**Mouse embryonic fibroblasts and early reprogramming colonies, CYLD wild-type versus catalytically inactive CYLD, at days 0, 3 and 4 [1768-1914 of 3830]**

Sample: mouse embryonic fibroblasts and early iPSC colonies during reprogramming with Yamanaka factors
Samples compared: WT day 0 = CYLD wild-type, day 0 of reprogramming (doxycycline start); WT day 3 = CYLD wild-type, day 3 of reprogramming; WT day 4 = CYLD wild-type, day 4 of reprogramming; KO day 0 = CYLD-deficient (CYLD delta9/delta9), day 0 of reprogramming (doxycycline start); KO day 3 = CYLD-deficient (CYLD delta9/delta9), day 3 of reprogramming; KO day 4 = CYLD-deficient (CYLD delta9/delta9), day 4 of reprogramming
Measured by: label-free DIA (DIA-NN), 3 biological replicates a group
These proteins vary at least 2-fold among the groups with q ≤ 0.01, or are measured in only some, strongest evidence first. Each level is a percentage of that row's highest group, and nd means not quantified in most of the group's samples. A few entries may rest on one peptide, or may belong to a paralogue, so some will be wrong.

Ltn1 – E3 ubiquitin-protein ligase listerin [Q6A009]	WT day 0 = 71, WT day 3 = 92, WT day 4 = 100, KO day 0 = 42, KO day 3 = 73, KO day 4 = 77
Ufd1 – Ubiquitin recognition factor in ER-associated degradation protein 1 [P70362]	WT day 0 = 100, WT day 3 = 87, WT day 4 = 93, KO day 0 = 75, KO day 3 = 51, KO day 4 = 44
Nup133 – Nuclear pore complex protein Nup133 [Q8R0G9]	WT day 0 = 43, WT day 3 = 53, WT day 4 = 51, KO day 0 = 68, KO day 3 = 91, KO day 4 = 100
Afg3l2 – Mitochondrial inner membrane m-AAA protease component AFG3L2 [Q8JZQ2]	WT day 0 = 41, WT day 3 = 47, WT day 4 = 55, KO day 0 = 66, KO day 3 = 100, KO day 4 = 97
Smim15 – Small integral membrane protein 15 [Q3UTD9]	WT day 0 = 91, WT day 3 = 41, WT day 4 = 41, KO day 0 = 100, KO day 3 = 61, KO day 4 = 62
Carm1 – Histone-arginine methyltransferase CARM1 [Q9WVG6]	WT day 0 = 63, WT day 3 = 100, WT day 4 = 85, KO day 0 = 38, KO day 3 = 53, KO day 4 = 54
Ttll12 – Tubulin--tyrosine ligase-like protein 12 [Q3UDE2]	WT day 0 = 60, WT day 3 = 94, WT day 4 = 100, KO day 0 = 38, KO day 3 = 58, KO day 4 = 54
Psma2 – Proteasome subunit alpha type-2 [P49722]	WT day 0 = 77, WT day 3 = 100, WT day 4 = 92, KO day 0 = 52, KO day 3 = 43, KO day 4 = 41
Arl6ip1 – ADP-ribosylation factor-like protein 6-interacting protein 1 [Q9JKW0]	WT day 0 = 63, WT day 3 = 36, WT day 4 = 37, KO day 0 = 100, KO day 3 = 71, KO day 4 = 65
Tnpo3 – Transportin-3 [Q6P2B1]	WT day 0 = 49, WT day 3 = 94, WT day 4 = 100, KO day 0 = 40, KO day 3 = 65, KO day 4 = 66
Q3TQI7 – Splicing factor C9orf78 homolog	WT day 0 = 70, WT day 3 = 100, WT day 4 = 72, KO day 0 = 29, KO day 3 = 28, KO day 4 = 29
Slit2 – Slit homolog 2 protein [Q9R1B9]	WT day 0 = 100, WT day 3 = nd, WT day 4 = 42, KO day 0 = 97, KO day 3 = 57, KO day 4 = 38
Rps6ka4 – Ribosomal protein S6 kinase alpha-4 [Q9Z2B9]	WT day 0 = 74, WT day 3 = 100, WT day 4 = 97, KO day 0 = 40, KO day 3 = 53, KO day 4 = 67
Tmem129 – E3 ubiquitin-protein ligase TM129 [Q8K304]	WT day 0 = 61, WT day 3 = nd, WT day 4 = nd, KO day 0 = 100, KO day 3 = 40, KO day 4 = 29
Pes1 – Pescadillo homolog [Q9EQ61]	WT day 0 = 44, WT day 3 = 63, WT day 4 = 63, KO day 0 = 52, KO day 3 = 83, KO day 4 = 100
Pir – Pirin [Q9D711]	WT day 0 = 60, WT day 3 = 93, WT day 4 = 100, KO day 0 = 33, KO day 3 = 35, KO day 4 = 34
Dars2 – Aspartate--tRNA ligase, mitochondrial [Q8BIP0]	WT day 0 = 39, WT day 3 = 79, WT day 4 = 65, KO day 0 = 47, KO day 3 = 76, KO day 4 = 100
Plscr1 – Phospholipid scramblase 1 [Q9JJ00]	WT day 0 = 22, WT day 3 = 61, WT day 4 = 51, KO day 0 = 100, KO day 3 = 52, KO day 4 = 64
Prph/Vim – Peripherin [P15331]	WT day 0 = 74, WT day 3 = 38, WT day 4 = 33, KO day 0 = 100, KO day 3 = 48, KO day 4 = 29
Ppp1r13l – RelA-associated inhibitor [Q5I1X5]	WT day 0 = 100, WT day 3 = 41, WT day 4 = 67, KO day 0 = 36, KO day 3 = 30, KO day 4 = 23
Mcmbp – Mini-chromosome maintenance complex-binding protein [Q8R3C0]	WT day 0 = 57, WT day 3 = 100, WT day 4 = 68, KO day 0 = 34, KO day 3 = 40, KO day 4 = 48
Jak1 – Tyrosine-protein kinase JAK1 [P52332]	WT day 0 = 85, WT day 3 = 44, WT day 4 = 48, KO day 0 = 100, KO day 3 = 63, KO day 4 = 54
Rap2c – Ras-related protein Rap-2c [Q8BU31]	WT day 0 = 36, WT day 3 = 38, WT day 4 = 40, KO day 0 = 100, KO day 3 = 86, KO day 4 = 87
Mrps26 – Small ribosomal subunit protein mS26 [Q80ZS3]	WT day 0 = 38, WT day 3 = 54, WT day 4 = 56, KO day 0 = 72, KO day 3 = 99, KO day 4 = 100
Kdsr – 3-ketodihydrosphingosine reductase [Q6GV12]	WT day 0 = 68, WT day 3 = 35, WT day 4 = 40, KO day 0 = 100, KO day 3 = 64, KO day 4 = 55
Txndc12 – Thioredoxin domain-containing protein 12 [Q9CQU0]	WT day 0 = 80, WT day 3 = 42, WT day 4 = 46, KO day 0 = 100, KO day 3 = 76, KO day 4 = 61
Pdlim5 – PDZ and LIM domain protein 5 [Q8CI51]	WT day 0 = 100, WT day 3 = 71, WT day 4 = 82, KO day 0 = 51, KO day 3 = 41, KO day 4 = 37
Col7a1 – Collagen alpha-1(VII) chain [Q63870]	WT day 0 = 89, WT day 3 = 26, WT day 4 = 33, KO day 0 = 100, KO day 3 = 40, KO day 4 = 24
Dhfr – Dihydrofolate reductase [P00375]	WT day 0 = 41, WT day 3 = 100, WT day 4 = 79, KO day 0 = 29, KO day 3 = 58, KO day 4 = 65
Rps6ka1/Rps6ka3 – Ribosomal protein S6 kinase alpha-1 [P18653]	WT day 0 = 31, WT day 3 = 87, WT day 4 = 100, KO day 0 = 34, KO day 3 = 65, KO day 4 = 65
Fhip1b – FHF complex subunit HOOK-interacting protein 1B [Q3U2I3]	WT day 0 = 89, WT day 3 = 90, WT day 4 = 100, KO day 0 = 30, KO day 3 = 60, KO day 4 = 62
Itgb3 – Integrin beta-3 [O54890]	WT day 0 = 74, WT day 3 = 27, WT day 4 = 32, KO day 0 = 100, KO day 3 = 47, KO day 4 = 37
Cd9 – CD9 antigen [P40240]	WT day 0 = 39, WT day 3 = 78, WT day 4 = 98, KO day 0 = 60, KO day 3 = 96, KO day 4 = 100
Plekhh2 – Pleckstrin homology domain-containing family H member 2 [Q8C115]	WT day 0 = 100, WT day 3 = 37, WT day 4 = 39, KO day 0 = 69, KO day 3 = 38, KO day 4 = 31
Ppox – Protoporphyrinogen oxidase [P51175]	WT day 0 = 57, WT day 3 = 35, WT day 4 = 32, KO day 0 = 100, KO day 3 = 77, KO day 4 = 62
Herc1 – HECT and RLD domain-containing E3 ubiquitin protein ligase family member 1 [E9PZP8]	WT day 0 = 49, WT day 3 = 95, WT day 4 = 100, KO day 0 = 26, KO day 3 = 49, KO day 4 = 64
Kars1 – Lysine--tRNA ligase [Q99MN1]	WT day 0 = 42, WT day 3 = 100, WT day 4 = 97, KO day 0 = 42, KO day 3 = 73, KO day 4 = 66
Col3a1 – Collagen alpha-1(III) chain [P08121]	WT day 0 = 81, WT day 3 = 29, WT day 4 = 37, KO day 0 = 100, KO day 3 = 97, KO day 4 = 26
Mrpl24 – Large ribosomal subunit protein uL24m [Q9CQ06]	WT day 0 = 44, WT day 3 = 59, WT day 4 = 50, KO day 0 = 62, KO day 3 = 92, KO day 4 = 100
Ptprm – Receptor-type tyrosine-protein phosphatase mu [P28828]	WT day 0 = 87, WT day 3 = 32, WT day 4 = 46, KO day 0 = 100, KO day 3 = 54, KO day 4 = 40
C1galt1 – Glycoprotein-N-acetylgalactosamine 3-beta-galactosyltransferase 1 [Q9JJ06]	WT day 0 = 100, WT day 3 = 37, WT day 4 = 60, KO day 0 = 71, KO day 3 = 49, KO day 4 = 58
Denr – Density-regulated protein [Q9CQJ6]	WT day 0 = 57, WT day 3 = 80, WT day 4 = 100, KO day 0 = 57, KO day 3 = 37, KO day 4 = 37
Eprs1 – Bifunctional glutamate/proline--tRNA ligase [Q8CGC7]	WT day 0 = 64, WT day 3 = 93, WT day 4 = 100, KO day 0 = 45, KO day 3 = 71, KO day 4 = 69
Tmem43 – Transmembrane protein 43 [Q9DBS1]	WT day 0 = 64, WT day 3 = 34, WT day 4 = 51, KO day 0 = 100, KO day 3 = 66, KO day 4 = 67
Hsd17b10 – 3-hydroxyacyl-CoA dehydrogenase type-2 [O08756]	WT day 0 = 57, WT day 3 = 42, WT day 4 = 39, KO day 0 = 91, KO day 3 = 100, KO day 4 = 86
Nudcd1 – NudC domain-containing protein 1 [Q6PIP5]	WT day 0 = 46, WT day 3 = 100, WT day 4 = 93, KO day 0 = 34, KO day 3 = 52, KO day 4 = 52
Chrac1 – Chromatin accessibility complex protein 1 [Q9JKP8]	WT day 0 = 33, WT day 3 = 38, WT day 4 = 33, KO day 0 = 32, KO day 3 = 59, KO day 4 = 100
Prkaca – cAMP-dependent protein kinase catalytic subunit alpha [P05132]	WT day 0 = 100, WT day 3 = 42, WT day 4 = 48, KO day 0 = 68, KO day 3 = 38, KO day 4 = 38
Gosr1 – Golgi SNAP receptor complex member 1 [O88630]	WT day 0 = 84, WT day 3 = 35, WT day 4 = 42, KO day 0 = 100, KO day 3 = 54, KO day 4 = 55
Cth – Cystathionine gamma-lyase [Q8VCN5]	WT day 0 = nd, WT day 3 = 69, WT day 4 = 100, KO day 0 = nd, KO day 3 = 27, KO day 4 = nd
Mad1l1 – Mitotic spindle assembly checkpoint protein MAD1 [Q9WTX8]	WT day 0 = 46, WT day 3 = 57, WT day 4 = 56, KO day 0 = 89, KO day 3 = 93, KO day 4 = 100
Rap2b – Ras-related protein Rap-2b [P61226]	WT day 0 = 44, WT day 3 = 36, WT day 4 = 32, KO day 0 = 100, KO day 3 = 50, KO day 4 = 51
Cbx5 – Chromobox protein homolog 5 [Q61686]	WT day 0 = 42, WT day 3 = 49, WT day 4 = 49, KO day 0 = 100, KO day 3 = 64, KO day 4 = 76
Tns3 – Tensin-3 [Q5SSZ5]	WT day 0 = 100, WT day 3 = 48, WT day 4 = 51, KO day 0 = 48, KO day 3 = 34, KO day 4 = 34
Pbrm1 – Protein polybromo-1 [Q8BSQ9]	WT day 0 = 65, WT day 3 = 44, WT day 4 = 42, KO day 0 = 100, KO day 3 = 47, KO day 4 = 60
Tubgcp4 – Gamma-tubulin complex component 4 [Q9D4F8]	WT day 0 = 39, WT day 3 = 100, WT day 4 = 69, KO day 0 = nd, KO day 3 = 40, KO day 4 = 19
Sec22a – Vesicle-trafficking protein SEC22a [Q8BH47]	WT day 0 = 33, WT day 3 = 34, WT day 4 = 42, KO day 0 = 100, KO day 3 = 64, KO day 4 = 68
Atp5f1d – ATP synthase F(1) complex subunit delta, mitochondrial [Q9D3D9]	WT day 0 = 28, WT day 3 = 36, WT day 4 = 52, KO day 0 = 52, KO day 3 = 100, KO day 4 = 78
Hspa14 – Heat shock 70 kDa protein 14 [Q99M31]	WT day 0 = 42, WT day 3 = 95, WT day 4 = 100, KO day 0 = 43, KO day 3 = 80, KO day 4 = 81
Col2a1 – Collagen alpha-1(II) chain [P28481]	WT day 0 = 36, WT day 3 = 17, WT day 4 = 22, KO day 0 = 100, KO day 3 = 25, KO day 4 = nd
Mtdh – Protein LYRIC [Q80WJ7]	WT day 0 = 68, WT day 3 = 33, WT day 4 = 44, KO day 0 = 100, KO day 3 = 59, KO day 4 = 53
Trim24 – Transcription intermediary factor 1-alpha [Q64127]	WT day 0 = 92, WT day 3 = 59, WT day 4 = 49, KO day 0 = 100, KO day 3 = 51, KO day 4 = 41
Gyg1 – Glycogenin-1 [Q9R062]	WT day 0 = 94, WT day 3 = 89, WT day 4 = 100, KO day 0 = 40, KO day 3 = 50, KO day 4 = 48
Pam – Peptidyl-glycine alpha-amidating monooxygenase [P97467]	WT day 0 = 38, WT day 3 = nd, WT day 4 = nd, KO day 0 = 100, KO day 3 = 18, KO day 4 = 16
Fcf1 – rRNA-processing protein FCF1 homolog [Q9CTH6]	WT day 0 = 40, WT day 3 = 63, WT day 4 = 53, KO day 0 = 43, KO day 3 = 94, KO day 4 = 100
Maoa – Amine oxidase [flavin-containing] A [Q64133]	WT day 0 = 45, WT day 3 = 56, WT day 4 = 63, KO day 0 = 66, KO day 3 = 94, KO day 4 = 100
Hmgn2 – Non-histone chromosomal protein HMG-17 [P09602]	WT day 0 = 98, WT day 3 = 31, WT day 4 = 46, KO day 0 = 100, KO day 3 = 43, KO day 4 = 42
Bag3 – BAG family molecular chaperone regulator 3 [Q9JLV1]	WT day 0 = 100, WT day 3 = 31, WT day 4 = 32, KO day 0 = 26, KO day 3 = 27, KO day 4 = 22
Reck – Reversion-inducing cysteine-rich protein with Kazal motifs [Q9Z0J1]	WT day 0 = 50, WT day 3 = 30, WT day 4 = 24, KO day 0 = 100, KO day 3 = 56, KO day 4 = 51
Ankrd13a – Ankyrin repeat domain-containing protein 13A [Q80UP5]	WT day 0 = 59, WT day 3 = 100, WT day 4 = 90, KO day 0 = 35, KO day 3 = 49, KO day 4 = 57
Jade3 – Protein Jade-3 [Q6IE82]	WT day 0 = 33, WT day 3 = 100, WT day 4 = 86, KO day 0 = 54, KO day 3 = 82, KO day 4 = 97
Ncdn – Neurochondrin [Q9Z0E0]	WT day 0 = 73, WT day 3 = 100, WT day 4 = 98, KO day 0 = 36, KO day 3 = 74, KO day 4 = 84
Pym1 – Partner of Y14 and mago [Q8CHP5]	WT day 0 = 60, WT day 3 = 96, WT day 4 = 100, KO day 0 = 52, KO day 3 = 44, KO day 4 = 41
Anxa3 – Annexin A3 [O35639]	WT day 0 = 100, WT day 3 = 64, WT day 4 = 74, KO day 0 = 56, KO day 3 = 38, KO day 4 = 34
Mdn1 – Midasin [A2ANY6]	WT day 0 = 46, WT day 3 = 68, WT day 4 = 69, KO day 0 = 61, KO day 3 = 93, KO day 4 = 100
Ubxn7 – UBX domain-containing protein 7 [Q6P5G6]	WT day 0 = 81, WT day 3 = 100, WT day 4 = 100, KO day 0 = 39, KO day 3 = 44, KO day 4 = 44
Rock2 – Rho-associated protein kinase 2 [P70336]	WT day 0 = 100, WT day 3 = 77, WT day 4 = 91, KO day 0 = 76, KO day 3 = 51, KO day 4 = 44
Selenoh – Selenoprotein H [Q3UQA7]	WT day 0 = 89, WT day 3 = 100, WT day 4 = 78, KO day 0 = 45, KO day 3 = 42, KO day 4 = 44
Polr1a – DNA-directed RNA polymerase I subunit RPA1 [O35134]	WT day 0 = 45, WT day 3 = 56, WT day 4 = 53, KO day 0 = 53, KO day 3 = 81, KO day 4 = 100
Ddx51 – ATP-dependent RNA helicase DDX51 [Q6P9R1]	WT day 0 = 34, WT day 3 = 53, WT day 4 = 46, KO day 0 = 45, KO day 3 = 81, KO day 4 = 100
Utp4 – U3 small nucleolar RNA-associated protein 4 homolog [Q8R2N2]	WT day 0 = 42, WT day 3 = 57, WT day 4 = 50, KO day 0 = 49, KO day 3 = 84, KO day 4 = 100
Dnajc5 – DnaJ homolog subfamily C member 5 [P60904]	WT day 0 = 90, WT day 3 = 28, WT day 4 = 55, KO day 0 = 100, KO day 3 = 71, KO day 4 = 63
Hdgf – Hepatoma-derived growth factor [P51859]	WT day 0 = 70, WT day 3 = 72, WT day 4 = 100, KO day 0 = 41, KO day 3 = 42, KO day 4 = 44
Git1 – ARF GTPase-activating protein GIT1 [Q68FF6]	WT day 0 = 46, WT day 3 = 100, WT day 4 = 100, KO day 0 = 41, KO day 3 = 72, KO day 4 = 58
Cpd – Carboxypeptidase D [O89001]	WT day 0 = 57, WT day 3 = 41, WT day 4 = 40, KO day 0 = 100, KO day 3 = 66, KO day 4 = 48
Niban2 – Protein Niban 2 [Q8R1F1]	WT day 0 = 55, WT day 3 = 89, WT day 4 = 100, KO day 0 = 38, KO day 3 = 48, KO day 4 = 41
Nhlrc2 – NHL repeat-containing protein 2 [Q8BZW8]	WT day 0 = 53, WT day 3 = 93, WT day 4 = 100, KO day 0 = 32, KO day 3 = 54, KO day 4 = 51
Utp25 – U3 small nucleolar RNA-associated protein 25 homolog [Q8BTT6]	WT day 0 = 42, WT day 3 = 62, WT day 4 = 62, KO day 0 = 53, KO day 3 = 83, KO day 4 = 100
Tsr2 – Pre-rRNA-processing protein TSR2 homolog [Q8C8T8]	WT day 0 = nd, WT day 3 = 100, WT day 4 = 50, KO day 0 = nd, KO day 3 = 18, KO day 4 = nd
Hars2 – Histidine--tRNA ligase, mitochondrial [Q99KK9]	WT day 0 = 39, WT day 3 = 54, WT day 4 = 61, KO day 0 = 55, KO day 3 = 91, KO day 4 = 100
Nucks1 – Nuclear ubiquitous casein and cyclin-dependent kinase substrate 1 [Q80XU3]	WT day 0 = 77, WT day 3 = 87, WT day 4 = 100, KO day 0 = 50, KO day 3 = 38, KO day 4 = 38
Papss2 – Bifunctional 3'-phosphoadenosine 5'-phosphosulfate synthase 2 [O88428]	WT day 0 = 100, WT day 3 = 52, WT day 4 = 54, KO day 0 = 38, KO day 3 = 30, KO day 4 = 29
Ppib – Peptidyl-prolyl cis-trans isomerase B [P24369]	WT day 0 = 69, WT day 3 = 36, WT day 4 = 42, KO day 0 = 100, KO day 3 = 69, KO day 4 = 58
Arhgdib – Rho GDP-dissociation inhibitor 2 [Q61599]	WT day 0 = 100, WT day 3 = 82, WT day 4 = 100, KO day 0 = 87, KO day 3 = 48, KO day 4 = 35
Ttc38 – Tetratricopeptide repeat protein 38 [A3KMP2]	WT day 0 = 88, WT day 3 = 29, WT day 4 = 31, KO day 0 = 100, KO day 3 = 54, KO day 4 = 44
Nup43 – Nucleoporin Nup43 [P59235]	WT day 0 = 44, WT day 3 = 63, WT day 4 = 60, KO day 0 = 61, KO day 3 = 86, KO day 4 = 100
Fen1 – Flap endonuclease 1 [P39749]	WT day 0 = 60, WT day 3 = 100, WT day 4 = 77, KO day 0 = 38, KO day 3 = 42, KO day 4 = 47
Sae1 – SUMO-activating enzyme subunit 1 [Q9R1T2]	WT day 0 = 46, WT day 3 = 94, WT day 4 = 100, KO day 0 = 36, KO day 3 = 54, KO day 4 = 48
Gpr149 – Probable G-protein coupled receptor 149 [Q3UVY1]	WT day 0 = 88, WT day 3 = nd, WT day 4 = nd, KO day 0 = 100, KO day 3 = 27, KO day 4 = nd
Herpud2 – Homocysteine-responsive endoplasmic reticulum-resident ubiquitin-like domain member 2 protein [Q9JJC9]	WT day 0 = 100, WT day 3 = 28, WT day 4 = 26, KO day 0 = 99, KO day 3 = 42, KO day 4 = 28
Cnpy2 – Protein canopy homolog 2 [Q9QXT0]	WT day 0 = 59, WT day 3 = 40, WT day 4 = 45, KO day 0 = 100, KO day 3 = 53, KO day 4 = 41
Trmt61a – tRNA (adenine(58)-N(1))-methyltransferase catalytic subunit TRMT61A [Q80XC2]	WT day 0 = 72, WT day 3 = 84, WT day 4 = 100, KO day 0 = 42, KO day 3 = 56, KO day 4 = 56
Tjp2 – Tight junction protein 2 [Q9Z0U1]	WT day 0 = 37, WT day 3 = 45, WT day 4 = 100, KO day 0 = 43, KO day 3 = 35, KO day 4 = 36
Tmem238 – Transmembrane protein 238 [A9JSM3]	WT day 0 = 28, WT day 3 = 51, WT day 4 = 53, KO day 0 = 50, KO day 3 = 69, KO day 4 = 100
Abcb10 – ATP-binding cassette sub-family B member 10, mitochondrial [Q9JI39]	WT day 0 = 35, WT day 3 = 39, WT day 4 = 51, KO day 0 = 52, KO day 3 = 95, KO day 4 = 100
Crmp1 – Dihydropyrimidinase-related protein 1 [P97427]	WT day 0 = 71, WT day 3 = 100, WT day 4 = 93, KO day 0 = 31, KO day 3 = 68, KO day 4 = 58
Ltbp3 – Latent-transforming growth factor beta-binding protein 3 [Q61810]	WT day 0 = 87, WT day 3 = 28, WT day 4 = 33, KO day 0 = 100, KO day 3 = 44, KO day 4 = 27
Rer1 – Protein RER1 [Q9CQU3]	WT day 0 = 75, WT day 3 = 36, WT day 4 = 41, KO day 0 = 100, KO day 3 = 67, KO day 4 = 61
Arhgef17 – Rho guanine nucleotide exchange factor 17 [Q80U35]	WT day 0 = 88, WT day 3 = 42, WT day 4 = 42, KO day 0 = 100, KO day 3 = 64, KO day 4 = 53
Fam8a1 – Family with sequence similarity 8, member A1 [Q3URQ4]	WT day 0 = 100, WT day 3 = 29, WT day 4 = 27, KO day 0 = 51, KO day 3 = 45, KO day 4 = 52
Ndufs1 – NADH-ubiquinone oxidoreductase 75 kDa subunit, mitochondrial [Q91VD9]	WT day 0 = 61, WT day 3 = 41, WT day 4 = 40, KO day 0 = 100, KO day 3 = 81, KO day 4 = 73
Tead1 – Transcriptional enhancer factor TEF-1 [P30051]	WT day 0 = 100, WT day 3 = 33, WT day 4 = 42, KO day 0 = 55, KO day 3 = 43, KO day 4 = 44
N4bp2 – NEDD4-binding protein 2 [F8VQG7]	WT day 0 = nd, WT day 3 = 99, WT day 4 = 100, KO day 0 = nd, KO day 3 = 40, KO day 4 = 30
Dnajb1 – DnaJ homolog subfamily B member 1 [Q9QYJ3]	WT day 0 = 92, WT day 3 = 92, WT day 4 = 100, KO day 0 = 42, KO day 3 = 64, KO day 4 = 70
Zmiz2 – Zinc finger MIZ domain-containing protein 2 [Q8CIE2]	WT day 0 = 25, WT day 3 = 100, WT day 4 = 70, KO day 0 = nd, KO day 3 = 34, KO day 4 = 37
Pms2 – Mismatch repair endonuclease PMS2 [P54279]	WT day 0 = 65, WT day 3 = 100, WT day 4 = 92, KO day 0 = nd, KO day 3 = nd, KO day 4 = 30
Ndufa2 – NADH dehydrogenase [ubiquinone] 1 alpha subcomplex subunit 2 [Q9CQ75]	WT day 0 = 67, WT day 3 = 38, WT day 4 = 37, KO day 0 = 100, KO day 3 = 87, KO day 4 = 76
Cstf1 – Cleavage stimulation factor subunit 1 [Q99LC2]	WT day 0 = 38, WT day 3 = 70, WT day 4 = 65, KO day 0 = 79, KO day 3 = 100, KO day 4 = 98
Uqcrfs1 – Cytochrome b-c1 complex subunit Rieske, mitochondrial [Q9CR68]	WT day 0 = 60, WT day 3 = 38, WT day 4 = 48, KO day 0 = 100, KO day 3 = 78, KO day 4 = 92
Cnpy3 – Protein canopy homolog 3 [Q9DAU1]	WT day 0 = 50, WT day 3 = 46, WT day 4 = 42, KO day 0 = 100, KO day 3 = 58, KO day 4 = 58
Setd7 – Histone-lysine N-methyltransferase SETD7 [Q8VHL1]	WT day 0 = 52, WT day 3 = 97, WT day 4 = 100, KO day 0 = 34, KO day 3 = 67, KO day 4 = 66
Peg3 – Paternally-expressed gene 3 protein [Q3URU2]	WT day 0 = 100, WT day 3 = 39, WT day 4 = 44, KO day 0 = 93, KO day 3 = 32, KO day 4 = 51
Rhod – Rho-related GTP-binding protein RhoD [P97348]	WT day 0 = 100, WT day 3 = 30, WT day 4 = 57, KO day 0 = 93, KO day 3 = 47, KO day 4 = 51
Lamtor4 – Ragulator complex protein LAMTOR4 [Q8CF66]	WT day 0 = 43, WT day 3 = 28, WT day 4 = 33, KO day 0 = 100, KO day 3 = 59, KO day 4 = 57
Arfgap2 – ADP-ribosylation factor GTPase-activating protein 2 [Q99K28]	WT day 0 = 78, WT day 3 = 99, WT day 4 = 100, KO day 0 = 41, KO day 3 = 53, KO day 4 = 49
Sars2 – Serine--tRNA ligase, mitochondrial [Q9JJL8]	WT day 0 = 42, WT day 3 = 74, WT day 4 = 70, KO day 0 = 72, KO day 3 = 84, KO day 4 = 100
Tradd – Tumor necrosis factor receptor type 1-associated DEATH domain protein [Q3U0V2]	WT day 0 = 42, WT day 3 = 84, WT day 4 = 100, KO day 0 = 28, KO day 3 = 82, KO day 4 = 79
Arhgef10 – Rho guanine nucleotide exchange factor 10 [Q8C033]	WT day 0 = 100, WT day 3 = 59, WT day 4 = 67, KO day 0 = 38, KO day 3 = 33, KO day 4 = 44
Tonsl – Tonsoku-like protein [Q6NZL6]	WT day 0 = 100, WT day 3 = 85, WT day 4 = 80, KO day 0 = 29, KO day 3 = 71, KO day 4 = 54
Cd55 – Complement decay-accelerating factor, GPI-anchored [Q61475]	WT day 0 = 96, WT day 3 = 35, WT day 4 = 26, KO day 0 = 100, KO day 3 = 53, KO day 4 = 52
Bola3 – BolA-like protein 3 [Q8CEI1]	WT day 0 = 37, WT day 3 = 53, WT day 4 = 63, KO day 0 = 100, KO day 3 = 83, KO day 4 = 72
Mccc2 – Methylcrotonoyl-CoA carboxylase beta chain, mitochondrial [Q3ULD5]	WT day 0 = 76, WT day 3 = 40, WT day 4 = 36, KO day 0 = 100, KO day 3 = 87, KO day 4 = 66
Slc15a4 – Solute carrier family 15 member 4 [Q91W98]	WT day 0 = 43, WT day 3 = 45, WT day 4 = 57, KO day 0 = 75, KO day 3 = 94, KO day 4 = 100
Stx5 – Syntaxin-5 [Q8K1E0]	WT day 0 = 51, WT day 3 = 35, WT day 4 = 39, KO day 0 = 100, KO day 3 = 56, KO day 4 = 46
Vps54 – Vacuolar protein sorting-associated protein 54 [Q5SPW0]	WT day 0 = nd, WT day 3 = 93, WT day 4 = 100, KO day 0 = nd, KO day 3 = 21, KO day 4 = 26
Cxadr – Coxsackievirus and adenovirus receptor homolog [P97792]	WT day 0 = 25, WT day 3 = 60, WT day 4 = 57, KO day 0 = 30, KO day 3 = 100, KO day 4 = 90
Atp5f1e – ATP synthase F(1) complex subunit epsilon, mitochondrial [P56382]	WT day 0 = 35, WT day 3 = 50, WT day 4 = 48, KO day 0 = 60, KO day 3 = 100, KO day 4 = 79
Npm1 – Nucleophosmin [Q61937]	WT day 0 = 38, WT day 3 = 62, WT day 4 = 57, KO day 0 = 63, KO day 3 = 81, KO day 4 = 100
Coa3 – Cytochrome c oxidase assembly factor 3 homolog, mitochondrial [Q9D2R6]	WT day 0 = 64, WT day 3 = 37, WT day 4 = 32, KO day 0 = 100, KO day 3 = 97, KO day 4 = 63
Fbln5 – Fibulin-5 [Q9WVH9]	WT day 0 = 26, WT day 3 = nd, WT day 4 = nd, KO day 0 = 100, KO day 3 = 32, KO day 4 = nd
Stx7 – Syntaxin-7 [O70439]	WT day 0 = 61, WT day 3 = 42, WT day 4 = 44, KO day 0 = 100, KO day 3 = 64, KO day 4 = 55
Cldnd1 – Claudin domain-containing protein 1 [Q9CQX5]	WT day 0 = 59, WT day 3 = 20, WT day 4 = 53, KO day 0 = 84, KO day 3 = 100, KO day 4 = 82
Tmed7 – Transmembrane p24-trafficking protein 7 [D3YZZ5]	WT day 0 = 74, WT day 3 = 38, WT day 4 = 49, KO day 0 = 100, KO day 3 = 82, KO day 4 = 74
Eif2a – Eukaryotic translation initiation factor 2A [Q8BJW6]	WT day 0 = 52, WT day 3 = 100, WT day 4 = 88, KO day 0 = 39, KO day 3 = 46, KO day 4 = 45
Vwa1 – von Willebrand factor A domain-containing protein 1 [Q8R2Z5]	WT day 0 = nd, WT day 3 = 46, WT day 4 = 37, KO day 0 = nd, KO day 3 = 100, KO day 4 = 97
Med11 – Mediator of RNA polymerase II transcription subunit 11 [Q9D8C6]	WT day 0 = 26, WT day 3 = 76, WT day 4 = 75, KO day 0 = 40, KO day 3 = 100, KO day 4 = 90
Mrps23 – Small ribosomal subunit protein mS23 [Q8VE22]	WT day 0 = 44, WT day 3 = 53, WT day 4 = 53, KO day 0 = 74, KO day 3 = 95, KO day 4 = 100